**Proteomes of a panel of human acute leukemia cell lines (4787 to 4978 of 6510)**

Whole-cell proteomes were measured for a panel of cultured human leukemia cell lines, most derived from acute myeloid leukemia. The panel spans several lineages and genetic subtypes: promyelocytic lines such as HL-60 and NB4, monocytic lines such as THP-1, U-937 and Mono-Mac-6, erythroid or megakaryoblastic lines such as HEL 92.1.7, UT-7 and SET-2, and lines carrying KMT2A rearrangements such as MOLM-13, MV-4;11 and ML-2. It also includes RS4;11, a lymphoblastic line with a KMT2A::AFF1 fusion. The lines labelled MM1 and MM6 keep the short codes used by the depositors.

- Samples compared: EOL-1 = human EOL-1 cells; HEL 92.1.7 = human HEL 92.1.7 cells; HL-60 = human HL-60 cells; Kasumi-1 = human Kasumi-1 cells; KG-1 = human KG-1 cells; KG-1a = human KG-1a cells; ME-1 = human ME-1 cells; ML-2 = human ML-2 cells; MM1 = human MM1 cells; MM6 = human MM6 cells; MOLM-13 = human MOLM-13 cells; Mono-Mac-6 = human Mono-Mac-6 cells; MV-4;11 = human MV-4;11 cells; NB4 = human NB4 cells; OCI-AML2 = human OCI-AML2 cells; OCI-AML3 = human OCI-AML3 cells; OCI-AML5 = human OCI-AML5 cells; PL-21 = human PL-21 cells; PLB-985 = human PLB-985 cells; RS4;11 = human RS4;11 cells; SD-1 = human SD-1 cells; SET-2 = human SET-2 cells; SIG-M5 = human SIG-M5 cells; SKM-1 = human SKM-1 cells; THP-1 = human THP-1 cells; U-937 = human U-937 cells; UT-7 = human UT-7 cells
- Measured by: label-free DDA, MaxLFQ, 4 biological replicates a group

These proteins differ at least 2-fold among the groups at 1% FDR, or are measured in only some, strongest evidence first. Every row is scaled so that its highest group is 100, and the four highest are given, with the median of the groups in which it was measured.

| Symbol | Protein name | Levels |
| --- | --- | --- |
| RPS6 | Small ribosomal subunit protein eS6 | SD-1 (100), OCI-AML5 (84), UT-7 (81), OCI-AML2 (79), median of 27 (67) |
| SUPT6H | Transcription elongation factor SPT6 | THP-1 (100), SET-2 (77), SIG-M5 (73), OCI-AML3 (72), median of 27 (58) |
| RSL1D1 | Ribosomal L1 domain-containing protein 1 | HEL 92.1.7 (100), PLB-985 (96), SD-1 (96), KG-1 (94), median of 27 (67) |
| HMGA2 | High mobility group protein HMGI-C | NB4 (100), Kasumi-1 (59), SKM-1 (47), KG-1a (32), median of 6 (32) |
| TRIO | Triple functional domain protein | ME-1 (100), KG-1 (96), Kasumi-1 (93), OCI-AML5 (60), median of 17 (41) |
| HNRNPR | Heterogeneous nuclear ribonucleoprotein R | KG-1a (100), Kasumi-1 (98), KG-1 (90), HEL 92.1.7 (89), median of 27 (77) |
| KNL1 | Outer kinetochore KNL1 complex subunit KNL1 | HEL 92.1.7 (100), U-937 (78), ML-2 (57), SKM-1 (50), median of 25 (39) |
| METAP1 | Methionine aminopeptidase 1 | EOL-1 (100), SKM-1 (98), PL-21 (97), OCI-AML3 (95), median of 27 (70) |
| TIMM17A | Mitochondrial import inner membrane translocase subunit Tim17-A | MM6 (100), U-937 (87), PLB-985 (84), HL-60 (80), median of 18 (41) |
| COPA | Coatomer subunit alpha | Mono-Mac-6 (100), THP-1 (96), SD-1 (93), MM6 (92), median of 27 (76) |
| MED29 | Mediator of RNA polymerase II transcription subunit 29 | KG-1a (100), OCI-AML3 (88), Mono-Mac-6 (86), MM6 (85), median of 27 (57) |
| HIP1R | Huntingtin-interacting protein 1-related protein | KG-1 (100), PLB-985 (83), RS4;11 (70), SKM-1 (65), median of 14 (47) |
| PAAF1 | Proteasomal ATPase-associated factor 1 | KG-1a (100), SKM-1 (94), MM6 (92), MM1 (84), median of 27 (60) |
| RETREG3 | Reticulophagy regulator 3 | SD-1 (100), ME-1 (88), EOL-1 (77), SET-2 (72), median of 27 (48) |
| ZNF148 | Zinc finger protein 148 | OCI-AML3 (100), SET-2 (90), HEL 92.1.7 (88), U-937 (85), median of 27 (71) |
| MPHOSPH8 | M-phase phosphoprotein 8 | OCI-AML2 (100), HEL 92.1.7 (88), SIG-M5 (88), MM1 (88), median of 27 (79) |
| CDCA7L | Cell division cycle-associated 7-like protein | NB4 (100), SKM-1 (60), KG-1 (59), OCI-AML2 (57), median of 22 (40) |
| DMTN | Dematin | HEL 92.1.7 (100), SET-2 (94), UT-7 (33), OCI-AML5 (11) |
| RPS7 | Small ribosomal subunit protein eS7 | HEL 92.1.7 (100), SD-1 (96), SET-2 (85), SIG-M5 (85), median of 27 (67) |
| CACTIN | Splicing factor Cactin | U-937 (100), OCI-AML5 (87), KG-1a (85), MV-4;11 (71), median of 27 (58) |
| DDX20 | Probable ATP-dependent RNA helicase DDX20 | UT-7 (100), HL-60 (100), U-937 (96), SIG-M5 (90), median of 27 (74) |
| GCHFR | GTP cyclohydrolase 1 feedback regulatory protein | PLB-985 (100), MOLM-13 (88), EOL-1 (88), RS4;11 (85), median of 18 (57) |
| SORBS3 | Vinexin | U-937 (100), SKM-1 (74), MV-4;11 (57), MOLM-13 (49), median of 10 (46) |
| POLR2L | DNA-directed RNA polymerases I, II, and III subunit RPABC5 | U-937 (100), ME-1 (85), HL-60 (77), SKM-1 (73), median of 27 (46) |
| IMP3 | U3 small nucleolar ribonucleoprotein protein IMP3 | PLB-985 (100), HEL 92.1.7 (97), Kasumi-1 (96), SD-1 (94), median of 27 (68) |
| TRMT10C | tRNA methyltransferase 10 homolog C | PLB-985 (100), HL-60 (93), HEL 92.1.7 (93), SET-2 (92), median of 27 (72) |
| ANKRD22 | Ankyrin repeat domain-containing protein 22 | PLB-985 (100), SKM-1 (89), PL-21 (77), MM6 (76), median of 14 (49) |
| DHX15 | ATP-dependent RNA helicase DHX15 | HL-60 (100), U-937 (99), NB4 (93), PL-21 (93), median of 27 (76) |
| DDA1 | DET1- and DDB1-associated protein 1 | KG-1a (100), SET-2 (83), NB4 (76), HEL 92.1.7 (74), median of 27 (58) |
| CIZ1 | Cip1-interacting zinc finger protein | KG-1a (100), RS4;11 (94), ML-2 (89), KG-1 (82), median of 27 (53) |
| PSMB3 | Proteasome subunit beta type-3 | U-937 (100), MM1 (90), EOL-1 (89), SD-1 (86), median of 27 (70) |
| KAT7 | Histone acetyltransferase KAT7 | RS4;11 (100), ML-2 (99), THP-1 (95), Kasumi-1 (89), median of 27 (70) |
| LLPH | Protein LLP homolog | SIG-M5 (100), PL-21 (97), MV-4;11 (85), OCI-AML5 (66), median of 24 (42) |
| TRAPPC13 | Trafficking protein particle complex subunit 13 | MM1 (100), Mono-Mac-6 (92), SKM-1 (92), MV-4;11 (91), median of 27 (65) |
| SLC66A2 | Solute carrier family 66 member 2 | HL-60 (100), MM1 (95), ME-1 (64), Kasumi-1 (38), median of 15 (32) |
| XRCC6 | X-ray repair cross-complementing protein 6 | THP-1 (100), SIG-M5 (85), KG-1a (83), SET-2 (82), median of 27 (74) |
| PAPOLA | Poly(A) polymerase alpha | MM6 (100), EOL-1 (95), RS4;11 (94), Mono-Mac-6 (92), median of 27 (66) |
| RCC1L | RCC1-like G exchanging factor-like protein | KG-1 (100), MM6 (77), NB4 (76), OCI-AML3 (74), median of 27 (67) |
| SRSF5 | Serine/arginine-rich splicing factor 5 | EOL-1 (100), KG-1a (97), MM6 (94), UT-7 (90), median of 27 (72) |
| PPP1CB | Serine/threonine-protein phosphatase PP1-beta catalytic subunit | SKM-1 (100), RS4;11 (92), MM1 (90), SIG-M5 (89), median of 27 (75) |
| C15orf40 | UPF0235 protein C15orf40 | OCI-AML5 (100), RS4;11 (99), SD-1 (81), KG-1 (79), median of 24 (44) |
| FLVCR1 | Choline/ethanolamine transporter FLVCR1 | OCI-AML2 (100), KG-1 (87), U-937 (69), SKM-1 (65), median of 9 (48) |
| EMB | Embigin | MM1 (100), HL-60 (91), U-937 (88), MOLM-13 (86), median of 22 (67) |
| LMF2 | Lipase maturation factor 2 | MM1 (100), SD-1 (98), HL-60 (77), KG-1 (75), median of 24 (45) |
| MRTFA | Myocardin-related transcription factor A | SKM-1 (100), OCI-AML3 (97), THP-1 (91), OCI-AML5 (85), median of 26 (57) |
| DTL | Denticleless protein homolog | KG-1 (100), SKM-1 (95), U-937 (87), SD-1 (86), median of 21 (57) |
| ZNHIT2 | Zinc finger HIT domain-containing protein 2 | OCI-AML5 (100), PLB-985 (88), ME-1 (77), HL-60 (75), median of 26 (55) |
| RPS4X | Small ribosomal subunit protein eS4, X isoform | SD-1 (100), HL-60 (74), HEL 92.1.7 (65), NB4 (63), median of 27 (58) |
| HBQ1 | Hemoglobin subunit theta-1 | HEL 92.1.7 (100), SET-2 (35), UT-7 (24), KG-1 (13) |
| EIF3H | Eukaryotic translation initiation factor 3 subunit H | MV-4;11 (100), OCI-AML5 (99), EOL-1 (97), KG-1 (91), median of 27 (77) |
| CD96 | T-cell surface protein tactile | KG-1a (100), RS4;11 (13), KG-1 (11), Kasumi-1 (9) |
| TRRAP | Transformation/transcription domain-associated protein | ML-2 (100), RS4;11 (94), HL-60 (90), THP-1 (85), median of 27 (65) |
| SPRYD7 | SPRY domain-containing protein 7 | HL-60 (100), ML-2 (70), U-937 (55), MM6 (54), median of 19 (41) |
| CBX2 | Chromobox protein homolog 2 | KG-1 (100), KG-1a (75), Kasumi-1 (70), ME-1 (68), median of 13 (53) |
| MLH1 | DNA mismatch repair protein Mlh1 | U-937 (100), SD-1 (79), NB4 (78), HL-60 (77), median of 27 (62) |
| CHKA | Choline kinase alpha | KG-1a (100), U-937 (95), SET-2 (64), KG-1 (63), median of 21 (34) |
| TOX4 | TOX high mobility group box family member 4 | OCI-AML2 (100), KG-1a (97), SD-1 (95), KG-1 (93), median of 27 (69) |
| EIF3A | Eukaryotic translation initiation factor 3 subunit A | MV-4;11 (100), EOL-1 (100), MM6 (97), SET-2 (95), median of 27 (82) |
| IRAK1 | Interleukin-1 receptor-associated kinase 1 | U-937 (100), HL-60 (89), ML-2 (66), RS4;11 (60), median of 27 (37) |
| PTPN2 | Tyrosine-protein phosphatase non-receptor type 2 | UT-7 (100), U-937 (99), HL-60 (96), HEL 92.1.7 (93), median of 27 (69) |
| MGST2 | Microsomal glutathione S-transferase 2 | HL-60 (100), ME-1 (90), MOLM-13 (45), ML-2 (43), median of 18 (29) |
| SLC39A8 | Metal cation symporter ZIP8 | UT-7 (100), HL-60 (55), HEL 92.1.7 (47), MM6 (37), median of 21 (28) |
| TAF2 | Transcription initiation factor TFIID subunit 2 | KG-1 (100), HEL 92.1.7 (76), MM6 (69), SKM-1 (69), median of 27 (48) |
| TMF1 | TATA element modulatory factor | SD-1 (100), THP-1 (86), NB4 (82), SKM-1 (80), median of 26 (56) |
| KARS1 | Lysine--tRNA ligase | HEL 92.1.7 (100), KG-1 (95), OCI-AML5 (91), RS4;11 (90), median of 27 (81) |
| TRPM2 | Transient receptor potential cation channel subfamily M member 2 | OCI-AML2 (100), OCI-AML3 (63), SIG-M5 (59), U-937 (57), median of 16 (32) |
| CLASRP | CLK4-associating serine/arginine rich protein | HEL 92.1.7 (100), UT-7 (80), RS4;11 (77), OCI-AML5 (76), median of 25 (54) |
| TMEM263 | Transmembrane protein 263 | SET-2 (100), SD-1 (90), HEL 92.1.7 (88), ML-2 (78), median of 13 (73) |
| BLOC1S5 | Biogenesis of lysosome-related organelles complex 1 subunit 5 | MM1 (100), EOL-1 (96), Mono-Mac-6 (76), MM6 (76), median of 27 (54) |
| CHD4 | Chromodomain-helicase-DNA-binding protein 4 | THP-1 (100), RS4;11 (99), Kasumi-1 (99), NB4 (94), median of 27 (80) |
| TMBIM1 | Protein lifeguard 3 | HEL 92.1.7 (100), UT-7 (74), SET-2 (63), KG-1a (51), median of 11 (35) |
| RAC3 | Ras-related C3 botulinum toxin substrate 3 | HL-60 (100), Kasumi-1 (81), PLB-985 (61), Mono-Mac-6 (49), median of 13 (35) |
| NAA16 | N-alpha-acetyltransferase 16, NatA auxiliary subunit | PL-21 (100), MOLM-13 (58), ML-2 (57), ME-1 (55), median of 22 (37) |
| CLIC2 | Chloride intracellular channel protein 2 | SET-2 (100), UT-7 (34), HEL 92.1.7 (26), KG-1a (25), median of 5 (26) |
| PARD3 | Partitioning defective 3 homolog | SD-1 (100), RS4;11 (49), KG-1 (42), Kasumi-1 (36), median of 10 (20) |
| CIB1 | Calcium and integrin-binding protein 1 | OCI-AML3 (100), SKM-1 (85), UT-7 (74), OCI-AML2 (72), median of 26 (43) |
| GID8 | Glucose-induced degradation protein 8 homolog | RS4;11 (100), MM6 (99), KG-1 (96), SET-2 (95), median of 27 (70) |
| ZWINT | Outer kinetochore KNL1 complex subunit ZWINT | THP-1 (100), PL-21 (88), SD-1 (76), MM1 (75), median of 27 (56) |
| USP47 | Ubiquitin carboxyl-terminal hydrolase 47 | OCI-AML3 (100), SKM-1 (92), OCI-AML2 (91), EOL-1 (88), median of 27 (64) |
| WDR33 | pre-mRNA 3' end processing protein WDR33 | Mono-Mac-6 (100), Kasumi-1 (98), EOL-1 (96), MM6 (94), median of 27 (67) |
| YME1L1 | ATP-dependent zinc metalloprotease YME1L1 | HEL 92.1.7 (100), UT-7 (95), SD-1 (75), SIG-M5 (74), median of 27 (62) |
| HIRA | Protein HIRA | EOL-1 (100), HL-60 (99), RS4;11 (77), ML-2 (76), median of 27 (61) |
| AOAH | Acyloxyacyl hydrolase | OCI-AML2 (100), NB4 (81), EOL-1 (52), ML-2 (50), median of 8 (37) |
| NUP214 | Nuclear pore complex protein Nup214 | OCI-AML2 (100), OCI-AML3 (99), MOLM-13 (93), SD-1 (91), median of 27 (80) |
| DHX16 | Pre-mRNA-splicing factor ATP-dependent RNA helicase DHX16 | UT-7 (100), ML-2 (87), MM6 (84), PL-21 (80), median of 27 (70) |
| PNPLA2 | Patatin-like phospholipase domain-containing protein 2 | SKM-1 (100), ML-2 (99), RS4;11 (93), HL-60 (87), median of 22 (57) |
| DDX3Y | ATP-dependent RNA helicase DDX3Y | THP-1 (100), MOLM-13 (96), UT-7 (78), KG-1a (77), median of 12 (68) |
| TSG101 | Tumor susceptibility gene 101 protein | MOLM-13 (100), OCI-AML3 (91), SET-2 (88), UT-7 (88), median of 27 (69) |
| MRPL48 | Large ribosomal subunit protein mL48 | HL-60 (100), ME-1 (71), PLB-985 (59), ML-2 (56), median of 27 (43) |
| LANCL2 | LanC-like protein 2 | EOL-1 (100), MOLM-13 (98), SD-1 (94), PL-21 (92), median of 27 (72) |
| NAT14 | Probable N-acetyltransferase 14 | ME-1 (100), MM1 (91), HL-60 (54), Kasumi-1 (53), median of 14 (43) |
| U2AF2 | Splicing factor U2AF 65 kDa subunit | EOL-1 (100), UT-7 (98), PL-21 (93), U-937 (90), median of 27 (77) |
| WDR62 | WD repeat-containing protein 62 | UT-7 (100), KG-1a (95), U-937 (83), RS4;11 (79), median of 19 (48) |
| SNRPD3 | Small nuclear ribonucleoprotein Sm D3 | PLB-985 (100), KG-1a (96), OCI-AML5 (92), NB4 (91), median of 27 (73) |
| STON2 | Stonin-2 | SET-2 (100), HEL 92.1.7 (74), UT-7 (45), ME-1 (27), median of 7 (27) |
| RIOK3 | Serine/threonine-protein kinase RIO3 | SD-1 (100), MOLM-13 (63), RS4;11 (60), ML-2 (57), median of 20 (40) |
| GPATCH11 | G patch domain-containing protein 11 | NB4 (100), HEL 92.1.7 (86), ML-2 (86), SET-2 (78), median of 27 (59) |
| INTS4 | Integrator complex subunit 4 | HL-60 (100), ML-2 (92), ME-1 (81), UT-7 (80), median of 27 (67) |
| INTS2 | Integrator complex subunit 2 | HL-60 (100), ML-2 (80), SIG-M5 (68), OCI-AML3 (68), median of 27 (57) |
| MLST8 | Target of rapamycin complex subunit LST8 | Kasumi-1 (100), SET-2 (98), MM6 (96), OCI-AML3 (96), median of 27 (68) |
| NME1 | Nucleoside diphosphate kinase A | PLB-985 (100), OCI-AML2 (97), THP-1 (95), Kasumi-1 (92), median of 27 (71) |
| ASCC1 | Activating signal cointegrator 1 complex subunit 1 | SD-1 (100), OCI-AML2 (85), EOL-1 (80), MV-4;11 (76), median of 27 (64) |
| ATP5IF1 | ATPase inhibitor, mitochondrial | MM1 (100), MM6 (84), UT-7 (67), SD-1 (62), median of 26 (40) |
| RPL11 | Large ribosomal subunit protein uL5 | HL-60 (100), SD-1 (99), SIG-M5 (95), MM1 (87), median of 27 (79) |
| BARD1 | BRCA1-associated RING domain protein 1 | RS4;11 (100), THP-1 (74), KG-1 (47), ML-2 (46), median of 15 (27) |
| PRSS21 | Testisin | ME-1 (100), Kasumi-1 (61), NB4 (34), OCI-AML2 (33), median of 10 (23) |
| FAM241A | Uncharacterized protein FAM241A | SET-2 (100), OCI-AML5 (71), KG-1a (61), SD-1 (59), median of 17 (49) |
| TMEM63A | Mechanosensitive cation channel TMEM63A | SIG-M5 (100), OCI-AML3 (93), PLB-985 (88), PL-21 (74), median of 23 (27) |
| CIR1 | Corepressor interacting with RBPJ 1 | U-937 (100), PLB-985 (89), SIG-M5 (72), EOL-1 (58), median of 25 (43) |
| CLN3 | Battenin | OCI-AML2 (100), THP-1 (69), NB4 (61), Mono-Mac-6 (56), median of 17 (43) |
| MBD1 | Methyl-CpG-binding domain protein 1 | HL-60 (100), THP-1 (93), MM1 (82), UT-7 (80), median of 27 (62) |
| ZNF24 | Zinc finger protein 24 | Kasumi-1 (100), OCI-AML2 (97), OCI-AML3 (94), NB4 (88), median of 27 (67) |
| ATG9A | Autophagy-related protein 9A | SET-2 (100), UT-7 (80), Mono-Mac-6 (54), HEL 92.1.7 (53), median of 27 (39) |
| COQ3 | Ubiquinone biosynthesis O-methyltransferase, mitochondrial | ML-2 (100), OCI-AML3 (98), OCI-AML2 (98), HL-60 (97), median of 26 (68) |
| PUS3 | tRNA pseudouridine(38/39) synthase | HEL 92.1.7 (100), U-937 (69), ME-1 (64), KG-1a (51), median of 22 (37) |
| CD300LF | CMRF35-like molecule 1 | OCI-AML3 (100), SKM-1 (100), MV-4;11 (71), U-937 (58), median of 13 (32) |
| PSMD14 | 26S proteasome non-ATPase regulatory subunit 14 | OCI-AML5 (100), U-937 (94), Kasumi-1 (81), HL-60 (80), median of 27 (67) |
| ITFG2 | KICSTOR complex protein ITFG2 | PL-21 (100), KG-1a (78), ME-1 (73), SET-2 (69), median of 16 (42) |
| RSL24D1 | Probable ribosome biogenesis protein RLP24 | UT-7 (100), U-937 (89), PLB-985 (85), SD-1 (65), median of 14 (46) |
| VPS41 | Vacuolar protein sorting-associated protein 41 homolog | PL-21 (100), Mono-Mac-6 (78), ML-2 (72), MM1 (69), median of 21 (39) |
| FOXP4 | Forkhead box protein P4 | U-937 (100), OCI-AML3 (67), SKM-1 (59), THP-1 (58), median of 18 (39) |
| OPTN | Optineurin | OCI-AML3 (100), KG-1a (80), PLB-985 (41), SD-1 (32), median of 13 (25) |
| ELAVL2/ELAVL4 | ELAV-like protein 2 | KG-1a (100), HEL 92.1.7 (23), MM1 (11), ME-1 (10), median of 5 (11) |
| TUBB3 | Tubulin beta-3 chain | NB4 (100), U-937 (74), KG-1 (42), OCI-AML3 (16), median of 6 (16) |
| YY1AP1 | YY1-associated protein 1 | OCI-AML3 (100), ML-2 (85), THP-1 (82), OCI-AML5 (78), median of 25 (45) |
| TFIP11 | Tuftelin-interacting protein 11 | Kasumi-1 (100), UT-7 (96), HEL 92.1.7 (94), SIG-M5 (93), median of 27 (79) |
| SIGLEC12 | Sialic acid-binding Ig-like lectin 12 | ME-1 (100), Kasumi-1 (55), U-937 (33), OCI-AML2 (25), median of 7 (25) |
| SNIP1 | Smad nuclear-interacting protein 1 | SET-2 (100), HEL 92.1.7 (75), UT-7 (72), HL-60 (64), median of 27 (53) |
| DTNBP1 | Dysbindin | Mono-Mac-6 (100), KG-1a (82), EOL-1 (80), MM6 (71), median of 26 (57) |
| JARID2 | Protein Jumonji | KG-1 (100), UT-7 (80), MM1 (67), MOLM-13 (64), median of 21 (38) |
| VPS51 | Vacuolar protein sorting-associated protein 51 homolog | KG-1a (100), ML-2 (88), KG-1 (88), NB4 (86), median of 27 (63) |
| SF3A2 | Splicing factor 3A subunit 2 | Kasumi-1 (100), PLB-985 (82), RS4;11 (81), U-937 (80), median of 27 (66) |
| ZNF146 | Zinc finger protein OZF | Kasumi-1 (100), RS4;11 (99), HL-60 (92), MV-4;11 (90), median of 26 (61) |
| GOSR1 | Golgi SNAP receptor complex member 1 | SD-1 (100), SKM-1 (94), THP-1 (88), MM6 (78), median of 27 (57) |
| DAXX | Death domain-associated protein 6 | SET-2 (100), UT-7 (96), KG-1 (75), ME-1 (64), median of 27 (53) |
| DOLPP1 | Dolichyldiphosphatase 1 | RS4;11 (100), UT-7 (84), Mono-Mac-6 (63), EOL-1 (62), median of 20 (38) |
| LRG1 | Leucine-rich alpha-2-glycoprotein | MM6 (100), MOLM-13 (82), Mono-Mac-6 (67), U-937 (43), median of 7 (43) |
| ATF2 | Cyclic AMP-dependent transcription factor ATF-2 | PLB-985 (100), RS4;11 (75), SD-1 (68), OCI-AML3 (68), median of 26 (52) |
| QTRT2 | Queuine tRNA-ribosyltransferase accessory subunit 2 | KG-1 (100), U-937 (90), NB4 (85), PLB-985 (84), median of 27 (64) |
| SMAD2 | Mothers against decapentaplegic homolog 2 | MM1 (100), KG-1 (73), HEL 92.1.7 (73), ME-1 (67), median of 27 (52) |
| MBNL1 | Muscleblind-like protein 1 | MM1 (100), U-937 (99), MOLM-13 (97), MM6 (96), median of 27 (73) |
| BRPF1 | Peregrin | KG-1 (100), THP-1 (98), NB4 (92), KG-1a (88), median of 26 (56) |
| TRMT11 | tRNA (guanine(10)-N(2))-methyltransferase TRMT11 | HL-60 (100), SKM-1 (77), ML-2 (64), MM6 (61), median of 25 (50) |
| RRP36 | Ribosomal RNA processing protein 36 homolog | U-937 (100), SIG-M5 (85), HEL 92.1.7 (84), NB4 (68), median of 27 (53) |
| ZNF121 | Zinc finger protein 121 | NB4 (100), Kasumi-1 (94), UT-7 (70), HEL 92.1.7 (65), median of 23 (45) |
| SAP130 | Histone deacetylase complex subunit SAP130 | RS4;11 (100), OCI-AML3 (90), HEL 92.1.7 (90), U-937 (85), median of 27 (73) |
| ZC3H7B | Zinc finger CCCH domain-containing protein 7B | SD-1 (100), PL-21 (85), RS4;11 (80), EOL-1 (75), median of 27 (57) |
| CWF19L2 | CWF19-like protein 2 | KG-1a (100), MM6 (60), MM1 (58), Mono-Mac-6 (58), median of 27 (38) |
| COG1 | Conserved oligomeric Golgi complex subunit 1 | THP-1 (100), HL-60 (87), ML-2 (84), PLB-985 (80), median of 27 (52) |
| SLU7 | Pre-mRNA-splicing factor SLU7 | RS4;11 (100), PLB-985 (87), MV-4;11 (79), ML-2 (78), median of 27 (63) |
| NF1 | Neurofibromin | SKM-1 (100), HEL 92.1.7 (66), SET-2 (61), NB4 (55), median of 17 (35) |
| HSD17B7 | 3-keto-steroid reductase/17-beta-hydroxysteroid dehydrogenase 7 | MOLM-13 (100), RS4;11 (88), HL-60 (84), KG-1 (73), median of 24 (46) |
| ZFPL1 | Zinc finger protein-like 1 | HL-60 (100), KG-1a (100), MM6 (85), ME-1 (73), median of 27 (59) |
| H0YIV9 | Glutamyl-tRNA(Gln) amidotransferase subunit C, mitochondrial | SET-2 (100), SD-1 (98), HL-60 (82), OCI-AML3 (78), median of 27 (62) |
| INPP1 | Inositol polyphosphate 1-phosphatase | SD-1 (100), SKM-1 (70), HEL 92.1.7 (70), KG-1a (55), median of 18 (32) |
| BNIP1 | Vesicle transport protein SEC20 | KG-1a (100), UT-7 (96), KG-1 (94), ME-1 (72), median of 27 (56) |
| DNMBP | Dynamin-binding protein | SD-1 (100), HL-60 (82), PLB-985 (45), SIG-M5 (38), median of 20 (24) |
| POLR2I | DNA-directed RNA polymerase II subunit RPB9 | EOL-1 (100), THP-1 (96), OCI-AML2 (89), U-937 (86), median of 27 (64) |
| SUCLG2 | Succinate--CoA ligase [GDP-forming] subunit beta, mitochondrial | ME-1 (100), SD-1 (94), MM1 (85), SKM-1 (82), median of 27 (54) |
| CYP11A1 | Cholesterol side-chain cleavage enzyme, mitochondrial | HEL 92.1.7 (100), SET-2 (17), KG-1a (16), RS4;11 (10) |
| CDC7 | Cell division cycle 7-related protein kinase | KG-1 (100), THP-1 (72), KG-1a (67), UT-7 (67), median of 24 (54) |
| MMGT1 | ER membrane protein complex subunit 5 | HL-60 (100), ME-1 (63), PL-21 (56), MM6 (54), median of 19 (45) |
| TRAPPC5 | Trafficking protein particle complex subunit 5 | MM1 (100), SET-2 (99), SKM-1 (99), UT-7 (97), median of 27 (73) |
| ZNF800 | Zinc finger protein 800 | RS4;11 (100), EOL-1 (81), PL-21 (68), OCI-AML3 (63), median of 23 (42) |
| KDELR1 | ER lumen protein-retaining receptor 1 | NB4 (100), HL-60 (82), Kasumi-1 (68), ML-2 (60), median of 16 (45) |
| USF1 | Upstream stimulatory factor 1 | RS4;11 (100), THP-1 (96), SKM-1 (88), EOL-1 (84), median of 27 (66) |
| SEH1L | Nucleoporin SEH1 | HL-60 (100), THP-1 (87), U-937 (87), OCI-AML3 (85), median of 27 (76) |
| SSBP4 | Single-stranded DNA-binding protein 4 | HEL 92.1.7 (100), MV-4;11 (91), KG-1a (84), U-937 (78), median of 16 (62) |
| AMDHD2 | N-acetylglucosamine-6-phosphate deacetylase | SET-2 (100), OCI-AML5 (100), ME-1 (86), PLB-985 (78), median of 22 (51) |
| RPL27A | Large ribosomal subunit protein uL15 | SD-1 (100), OCI-AML2 (84), MOLM-13 (83), SIG-M5 (78), median of 27 (64) |
| MT-CO1 | Cytochrome c oxidase subunit 1 | SD-1 (100), MOLM-13 (94), HL-60 (87), KG-1a (58), median of 25 (40) |
| POLR2E | DNA-directed RNA polymerases I, II, and III subunit RPABC1 | HL-60 (100), SET-2 (91), SD-1 (90), ME-1 (87), median of 27 (70) |
| MZT1 | Mitotic-spindle organizing protein 1 | Mono-Mac-6 (100), ML-2 (90), OCI-AML5 (85), Kasumi-1 (79), median of 17 (50) |
| TSNAX | Translin-associated protein X | U-937 (100), SIG-M5 (98), MM6 (86), ME-1 (83), median of 27 (66) |
| XXYLT1 | Xyloside xylosyltransferase 1 | ME-1 (100), U-937 (93), SKM-1 (88), NB4 (84), median of 25 (54) |
| IREB2 | Iron-responsive element-binding protein 2 | SKM-1 (100), UT-7 (87), MOLM-13 (79), ME-1 (73), median of 27 (48) |
| SULT1E1 | Sulfotransferase 1E1 | HL-60 (100), HEL 92.1.7 (44), RS4;11 (12) |
| CDKN2AIPNL | CDKN2AIP N-terminal-like protein | Kasumi-1 (100), THP-1 (96), RS4;11 (84), MOLM-13 (72), median of 16 (53) |
| ANAPC1 | Anaphase-promoting complex subunit 1 | U-937 (100), THP-1 (94), MM6 (93), SIG-M5 (91), median of 27 (75) |
| NCOA7 | Nuclear receptor coactivator 7 | ME-1 (100), SET-2 (86), SD-1 (85), KG-1a (84), median of 14 (52) |
| GSK3B | Glycogen synthase kinase-3 beta | THP-1 (100), SD-1 (97), SKM-1 (97), U-937 (96), median of 27 (81) |
| PRKCI | Protein kinase C iota type | MM1 (100), SKM-1 (99), HL-60 (84), OCI-AML2 (82), median of 27 (59) |
| MBD3 | Methyl-CpG-binding domain protein 3 | Kasumi-1 (100), RS4;11 (99), U-937 (99), EOL-1 (97), median of 27 (80) |
| RNF7 | RING-box protein 2 | ME-1 (100), KG-1a (99), Mono-Mac-6 (71), NB4 (62), median of 17 (33) |
| UBE2F | NEDD8-conjugating enzyme UBE2F | SKM-1 (100), ME-1 (89), SET-2 (88), KG-1a (83), median of 23 (53) |
| PTTG1IP | Pituitary tumor-transforming gene 1 protein-interacting protein | HL-60 (100), Mono-Mac-6 (99), SIG-M5 (91), U-937 (69), median of 15 (60) |
| CLN5 | Bis(monoacylglycero)phosphate synthase CLN5 | MOLM-13 (100), SIG-M5 (66), KG-1 (61), SD-1 (60), median of 20 (39) |
| RPP21 | Ribonuclease P protein subunit p21 | RS4;11 (100), MM6 (50), OCI-AML5 (47), EOL-1 (45), median of 14 (33) |
| C6orf120 | UPF0669 protein C6orf120 | MOLM-13 (100), HL-60 (98), MV-4;11 (90), NB4 (84), median of 19 (48) |
| PRPF38A | Pre-mRNA-splicing factor 38A | HEL 92.1.7 (100), UT-7 (93), HL-60 (88), THP-1 (88), median of 27 (76) |
| RPL21 | Large ribosomal subunit protein eL21 | SIG-M5 (100), SD-1 (97), KG-1 (96), Kasumi-1 (94), median of 27 (77) |
| NDST1 | Bifunctional heparan sulfate N-deacetylase/N-sulfotransferase 1 | MV-4;11 (100), MM1 (94), SIG-M5 (76), PLB-985 (25), median of 9 (22) |